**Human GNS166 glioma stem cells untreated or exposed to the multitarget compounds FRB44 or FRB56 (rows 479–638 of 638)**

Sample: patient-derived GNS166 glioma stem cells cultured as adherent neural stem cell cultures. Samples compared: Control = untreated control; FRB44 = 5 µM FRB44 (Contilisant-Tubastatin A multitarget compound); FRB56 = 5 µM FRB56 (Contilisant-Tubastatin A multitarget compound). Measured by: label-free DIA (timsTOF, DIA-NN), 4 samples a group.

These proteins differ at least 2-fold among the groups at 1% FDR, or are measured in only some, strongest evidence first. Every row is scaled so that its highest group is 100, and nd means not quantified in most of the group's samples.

PPIL2 (RING-type E3 ubiquitin-protein ligase PPIL2): Control = 100, FRB44 = 48, FRB56 = 43; LAMC1 (Laminin subunit gamma-1): Control = 44, FRB44 = 100, FRB56 = 87; AFAP1L2 (Actin filament-associated protein 1-like 2): Control = 39, FRB44 = 100, FRB56 = 99; RAD54L2 (Helicase ARIP4): Control = 100, FRB44 = 49, FRB56 = 44; KIAA0513 (Uncharacterized protein KIAA0513): Control = 49, FRB44 = 100, FRB56 = 100; ERF (ETS domain-containing transcription factor ERF): Control = 100, FRB44 = 41, FRB56 = 36; EMG1 (Ribosomal RNA small subunit methyltransferase NEP1): Control = 100, FRB44 = 46, FRB56 = 48; RAP1B (Ras-related protein Rap-1b): Control = 41, FRB44 = 94, FRB56 = 100; HOXB6 (Homeobox protein Hox-B6): Control = 100, FRB44 = 43, FRB56 = 40; CRADD (Death domain-containing protein CRADD): Control = 100, FRB44 = 35, FRB56 = 36; MYH14 (Myosin-14): Control = 49, FRB44 = 99, FRB56 = 100; OCLN (Occludin): Control = 40, FRB44 = 100, FRB56 = 91; MED13 (Mediator of RNA polymerase II transcription subunit 13): Control = 100, FRB44 = 44, FRB56 = 41; INTS14 (Integrator complex subunit 14): Control = 100, FRB44 = 42, FRB56 = 39; COL4A1 (Collagen alpha-1(IV) chain): Control = 100, FRB44 = 59, FRB56 = 44; RAC3 (Ras-related C3 botulinum toxin substrate 3): Control = 100, FRB44 = 41, FRB56 = 35; POLR1F (DNA-directed RNA polymerase I subunit RPA43): Control = 47, FRB44 = 84, FRB56 = 100; WDR33 (pre-mRNA 3' end processing protein WDR33): Control = 100, FRB44 = 47, FRB56 = 45; ITCH (E3 ubiquitin-protein ligase Itchy homolog): Control = 100, FRB44 = 51, FRB56 = 49; CLU (Clusterin): Control = 47, FRB44 = 63, FRB56 = 100; SEC22B (Vesicle-trafficking protein SEC22b): Control = 50, FRB44 = 90, FRB56 = 100; H2BC26 (Histone H2B type 3-B): Control = 100, FRB44 = 46, FRB56 = 49.
SGPP1 (Sphingosine-1-phosphate phosphatase 1): Control = 43, FRB44 = 100, FRB56 = 94; EMC6 (ER membrane protein complex subunit 6): Control = 40, FRB44 = 91, FRB56 = 100; CGAS (Cyclic GMP-AMP synthase): Control = 100, FRB44 = 65, FRB56 = 47; LCP1 (Plastin-2): Control = 42, FRB44 = 100, FRB56 = 82; ACOT13 (Acyl-coenzyme A thioesterase 13): Control = 44, FRB44 = 85, FRB56 = 100; MACROH2A2 (Core histone macro-H2A.2): Control = 100, FRB44 = 44, FRB56 = 49; APOE (Apolipoprotein E): Control = 39, FRB44 = 100, FRB56 = 91; ENDOD1 (Endonuclease domain-containing 1 protein): Control = 49, FRB44 = 100, FRB56 = 88; HEBP1 (Heme-binding protein 1): Control = 41, FRB44 = 100, FRB56 = 92; CWC25 (Pre-mRNA-splicing factor CWC25 homolog): Control = 100, FRB44 = 43, FRB56 = 56; AHCYL2 (Adenosylhomocysteinase 3): Control = 36, FRB44 = 88, FRB56 = 100; IFITM3 (Interferon-induced transmembrane protein 3): Control = 100, FRB44 = 60, FRB56 = 39; TMEM50B (Transmembrane protein 50B): Control = 40, FRB44 = 100, FRB56 = 79; TMEM179B (Transmembrane protein 179B): Control = 42, FRB44 = 100, FRB56 = 100; FN1 (Fibronectin): Control = 48, FRB44 = 98, FRB56 = 100; USF2 (Upstream stimulatory factor 2): Control = 100, FRB44 = 48, FRB56 = 42; POLE (DNA polymerase epsilon catalytic subunit A): Control = 100, FRB44 = 51, FRB56 = 49; RIPOR2 (Rho family-interacting cell polarization regulator 2): Control = 100, FRB44 = 57, FRB56 = 49; SOD3 (Extracellular superoxide dismutase [Cu-Zn]): Control = 100, FRB44 = 54, FRB56 = 49; B3GALT6 (Beta-1,3-galactosyltransferase 6): Control = 100, FRB44 = 38, FRB56 = 45; SSB (Lupus La protein): Control = 43, FRB44 = 90, FRB56 = 100; DNAJB2 (DnaJ homolog subfamily B member 2): Control = 100, FRB44 = 48, FRB56 = 56.
ERC1 (ELKS/Rab6-interacting/CAST family member 1): Control = 42, FRB44 = 92, FRB56 = 100; TYW3 (tRNA wybutosine-synthesizing protein 3 homolog): Control = 100, FRB44 = 48, FRB56 = 40; ASPSCR1 (Tether containing UBX domain for GLUT4): Control = 100, FRB44 = 45, FRB56 = 40; KATNAL1 (Katanin p60 ATPase-containing subunit A-like 1): Control = 40, FRB44 = 91, FRB56 = 100; ZNF830 (Zinc finger protein 830): Control = 100, FRB44 = 49, FRB56 = 66; H2AC18 (Histone H2A type 2-A): Control = 100, FRB44 = 43, FRB56 = 46; DUS1L (tRNA-dihydrouridine(16/17) synthase [NAD(P)(+)]-like): Control = 100, FRB44 = 43, FRB56 = 54; FRMD4A (FERM domain-containing protein 4A): Control = 100, FRB44 = 57, FRB56 = 40; TPPP3 (Tubulin polymerization-promoting protein family member 3): Control = 49, FRB44 = 100, FRB56 = 92; RNF138 (E3 ubiquitin-protein ligase RNF138): Control = 100, FRB44 = 46, FRB56 = 47; ZNF318 (Zinc finger protein 318): Control = 100, FRB44 = 50, FRB56 = 51; PRDM10 (PR domain zinc finger protein 10): Control = 100, FRB44 = 45, FRB56 = 48; PDK2 ([Pyruvate dehydrogenase (acetyl-transferring)] kinase isozyme 2, mitochondrial): Control = 46, FRB44 = 100, FRB56 = 91; KPTN (KICSTOR complex protein kaptin): Control = 100, FRB44 = 40, FRB56 = 67; TDRKH (Tudor and KH domain-containing protein): Control = 46, FRB44 = 74, FRB56 = 100; TRPC4AP (Short transient receptor potential channel 4-associated protein): Control = 100, FRB44 = 44, FRB56 = 52; P3H3 (Prolyl 3-hydroxylase 3): Control = 100, FRB44 = 45, FRB56 = 47; RBKS (Ribokinase): Control = 43, FRB44 = 95, FRB56 = 100; ZCCHC3 (Zinc finger CCHC domain-containing protein 3): Control = 100, FRB44 = 56, FRB56 = 44; CNIH4 (Protein cornichon homolog 4): Control = 100, FRB44 = 48, FRB56 = 75; DNAJB11 (DnaJ homolog subfamily B member 11): Control = 47, FRB44 = 88, FRB56 = 100; DDX10 (Probable ATP-dependent RNA helicase DDX10): Control = 47, FRB44 = 76, FRB56 = 100.
SLC9A6 (Sodium/hydrogen exchanger 6): Control = 47, FRB44 = 100, FRB56 = 98; ZNF428 (Zinc finger protein 428): Control = 100, FRB44 = 45, FRB56 = 48; SCARB2 (Lysosome membrane protein 2): Control = 43, FRB44 = 100, FRB56 = 88; RALA (Ras-related protein Ral-A): Control = 43, FRB44 = 86, FRB56 = 100; PCSK1N (ProSAAS): Control = 42, FRB44 = 77, FRB56 = 100; ATP6V1G1 (V-type proton ATPase subunit G 1): Control = 39, FRB44 = 100, FRB56 = 96; CYFIP2 (Cytoplasmic FMR1-interacting protein 2): Control = 47, FRB44 = 100, FRB56 = 89; RBP1 (Retinol-binding protein 1): Control = 48, FRB44 = 100, FRB56 = 80; ADCY3 (Adenylate cyclase type 3): Control = 100, FRB44 = 42, FRB56 = 41; ATP6V1A (V-type proton ATPase catalytic subunit A): Control = 49, FRB44 = 95, FRB56 = 100; TRIM16 (Tripartite motif-containing protein 16): Control = 100, FRB44 = 75, FRB56 = 50; KAT8 (Histone acetyltransferase KAT8): Control = 100, FRB44 = 50, FRB56 = 48; ITGB3 (Integrin beta-3): Control = 45, FRB44 = 100, FRB56 = 74; NANP (N-acylneuraminate-9-phosphatase): Control = 44, FRB44 = 100, FRB56 = 86; BPGM (Bisphosphoglycerate mutase): Control = 47, FRB44 = 100, FRB56 = 84; TBC1D25 (TBC1 domain family member 25): Control = 100, FRB44 = 47, FRB56 = 54; PDE6D (Retinal rod rhodopsin-sensitive cGMP 3',5'-cyclic phosphodiesterase subunit delta): Control = 43, FRB44 = 89, FRB56 = 100; PLP2 (Proteolipid protein 2): Control = 100, FRB44 = 47, FRB56 = 46; SDCBP (Syntenin-1): Control = 50, FRB44 = 83, FRB56 = 100; HM13 (Signal peptide peptidase): Control = 41, FRB44 = 96, FRB56 = 100; ZNF644 (Zinc finger protein 644): Control = 100, FRB44 = 48, FRB56 = 50; SMYD2 (N-lysine methyltransferase SMYD2): Control = 100, FRB44 = 49, FRB56 = 42.
SPICE1 (Spindle and centriole-associated protein 1): Control = 46, FRB44 = 73, FRB56 = 100; RAB39B (Ras-related protein Rab-39B): Control = 48, FRB44 = 100, FRB56 = 93; RNF169 (E3 ubiquitin-protein ligase RNF169): Control = 100, FRB44 = 43, FRB56 = 48; RIOX2 (Ribosomal oxygenase 2): Control = 100, FRB44 = 47, FRB56 = 50; NHSL1 (NHS-like protein 1): Control = 100, FRB44 = 47, FRB56 = 44; NKAP (NF-kappa-B-activating protein): Control = 49, FRB44 = 76, FRB56 = 100; TMEM129 (E3 ubiquitin-protein ligase TM129): Control = 100, FRB44 = 53, FRB56 = 41; CDH6 (Cadherin-6): Control = 44, FRB44 = 100, FRB56 = 93; MSL2 (E3 ubiquitin-protein ligase MSL2): Control = 100, FRB44 = 52, FRB56 = 50; CRYAB (Alpha-crystallin B chain): Control = 42, FRB44 = 100, FRB56 = 51; KRAS (GTPase KRas): Control = 48, FRB44 = 100, FRB56 = 89; PTPRF (Receptor-type tyrosine-protein phosphatase F): Control = 100, FRB44 = 48, FRB56 = 48; CIC (Protein capicua homolog): Control = 100, FRB44 = 48, FRB56 = 71; AIFM2 (Ferroptosis suppressor protein 1): Control = 100, FRB44 = 48, FRB56 = 50; AMOTL2 (Angiomotin-like protein 2): Control = 100, FRB44 = 54, FRB56 = 46; SELENOS (Selenoprotein S): Control = 43, FRB44 = 91, FRB56 = 100; HMG20A (High mobility group protein 20A): Control = 100, FRB44 = 49, FRB56 = 56; BCL2L1 (Bcl-2-like protein 1): Control = 100, FRB44 = 57, FRB56 = 47; CENPM (Centromere protein M): Control = 100, FRB44 = 54, FRB56 = 45; CDS2 (Phosphatidate cytidylyltransferase 2): Control = 44, FRB44 = 100, FRB56 = 89; IMPA1 (Inositol monophosphatase 1): Control = 44, FRB44 = 84, FRB56 = 100; PRSS23 (Serine protease 23): Control = 100, FRB44 = 47, FRB56 = 54.
FIRRM (FIGNL1-interacting regulator of recombination and mitosis): Control = 100, FRB44 = 44, FRB56 = 56; ABCA7 (Phospholipid-transporting ATPase ABCA7): Control = 46, FRB44 = 100, FRB56 = 86; EZR (Ezrin): Control = 46, FRB44 = 93, FRB56 = 100; GLE1 (mRNA export factor GLE1): Control = 100, FRB44 = 44, FRB56 = 53; YAP1 (Transcriptional coactivator YAP1): Control = 100, FRB44 = 58, FRB56 = 47; AP5S1 (AP-5 complex subunit sigma-1): Control = 100, FRB44 = 43, FRB56 = 44; RRBP1 (Ribosome-binding protein 1): Control = 45, FRB44 = 100, FRB56 = 93; SGTB (Small glutamine-rich tetratricopeptide repeat-containing protein beta): Control = 49, FRB44 = 96, FRB56 = 100; MYO19 (Unconventional myosin-XIX): Control = 100, FRB44 = 62, FRB56 = 43; PLGRKT (Plasminogen receptor (KT)): Control = 46, FRB44 = 91, FRB56 = 100; TRIM14 (Tripartite motif-containing protein 14): Control = 100, FRB44 = 48, FRB56 = 47; CENPI (Centromere protein I): Control = 100, FRB44 = 48, FRB56 = 54; SF3B4 (Splicing factor 3B subunit 4): Control = 45, FRB44 = 92, FRB56 = 100; INO80E (INO80 complex subunit E): Control = 100, FRB44 = 49, FRB56 = 44; ENDOG (Endonuclease G, mitochondrial): Control = 100, FRB44 = 48, FRB56 = 45; SERINC5 (Serine incorporator 5): Control = 100, FRB44 = 49, FRB56 = 59; ZC3H15 (Zinc finger CCCH domain-containing protein 15): Control = 48, FRB44 = 93, FRB56 = 100; ASF1B (Histone chaperone ASF1B): Control = 100, FRB44 = 50, FRB56 = 49; PCYT1A (Choline-phosphate cytidylyltransferase A): Control = 100, FRB44 = 50, FRB56 = 54; ZNF592 (Zinc finger protein 592): Control = 100, FRB44 = 53, FRB56 = 47; RAB9A (Ras-related protein Rab-9A): Control = 49, FRB44 = 100, FRB56 = 93; DHFR (Dihydrofolate reductase): Control = 100, FRB44 = 59, FRB56 = 47.
QSOX2 (Sulfhydryl oxidase 2): Control = 100, FRB44 = 49, FRB56 = 44; CENPV (Centromere protein V): Control = 100, FRB44 = 45, FRB56 = 45; CIZ1 (Cip1-interacting zinc finger protein): Control = 100, FRB44 = 53, FRB56 = 50; ZFP36L2 (mRNA decay activator protein ZFP36L2): Control = 100, FRB44 = 57, FRB56 = 49; CDK13 (Cyclin-dependent kinase 13): Control = 100, FRB44 = 49, FRB56 = 49; CD274 (Programmed cell death 1 ligand 1): Control = 48, FRB44 = 100, FRB56 = 86; FAM50A (Protein FAM50A): Control = 50, FRB44 = 90, FRB56 = 100; RAB6A (Ras-related protein Rab-6A): Control = 47, FRB44 = 100, FRB56 = 90; ATP6V1E1 (V-type proton ATPase subunit E 1): Control = 48, FRB44 = 92, FRB56 = 100; STK4 (Serine/threonine-protein kinase 4): Control = 47, FRB44 = 85, FRB56 = 100; MDP1 (Magnesium-dependent phosphatase 1): Control = 100, FRB44 = 49, FRB56 = 59; PHF23 (PHD finger protein 23): Control = 100, FRB44 = 47, FRB56 = 57; PTBP1 (Polypyrimidine tract-binding protein 1): Control = 100, FRB44 = 57, FRB56 = 47; MAP2K1 (Dual specificity mitogen-activated protein kinase kinase 1): Control = 49, FRB44 = 95, FRB56 = 100; ARAP3 (Arf-GAP with Rho-GAP domain, ANK repeat and PH domain-containing protein 3): Control = 100, FRB44 = 48, FRB56 = 50; OS9 (Protein OS-9): Control = 49, FRB44 = 80, FRB56 = 100; CAND2 (Cullin-associated NEDD8-dissociated protein 2): Control = 100, FRB44 = 59, FRB56 = 49; SH2D5 (SH2 domain-containing protein 5): Control = 48, FRB44 = 100, FRB56 = 98; FNTB (Protein farnesyltransferase subunit beta): Control = 100, FRB44 = 48, FRB56 = 48; EIF2S1 (Eukaryotic translation initiation factor 2 subunit 1): Control = 48, FRB44 = 95, FRB56 = 100; ASPM (Abnormal spindle-like microcephaly-associated protein): Control = 100, FRB44 = 49, FRB56 = 61; GPX7 (Glutathione peroxidase 7): Control = 100, FRB44 = 58, FRB56 = 49.
ZFPL1 (Zinc finger protein-like 1): Control = 100, FRB44 = 54, FRB56 = 49; SERINC1 (Serine incorporator 1): Control = 49, FRB44 = 100, FRB56 = 82; FADS1 (Acyl-CoA (8-3)-desaturase): Control = 100, FRB44 = 60, FRB56 = 50; DERA (Deoxyribose-phosphate aldolase): Control = 100, FRB44 = 50, FRB56 = 49; SFXN5 (Sideroflexin-5): Control = 100, FRB44 = 56, FRB56 = 49; PSMB10 (Proteasome subunit beta type-10): Control = 100, FRB44 = 51, FRB56 = 50.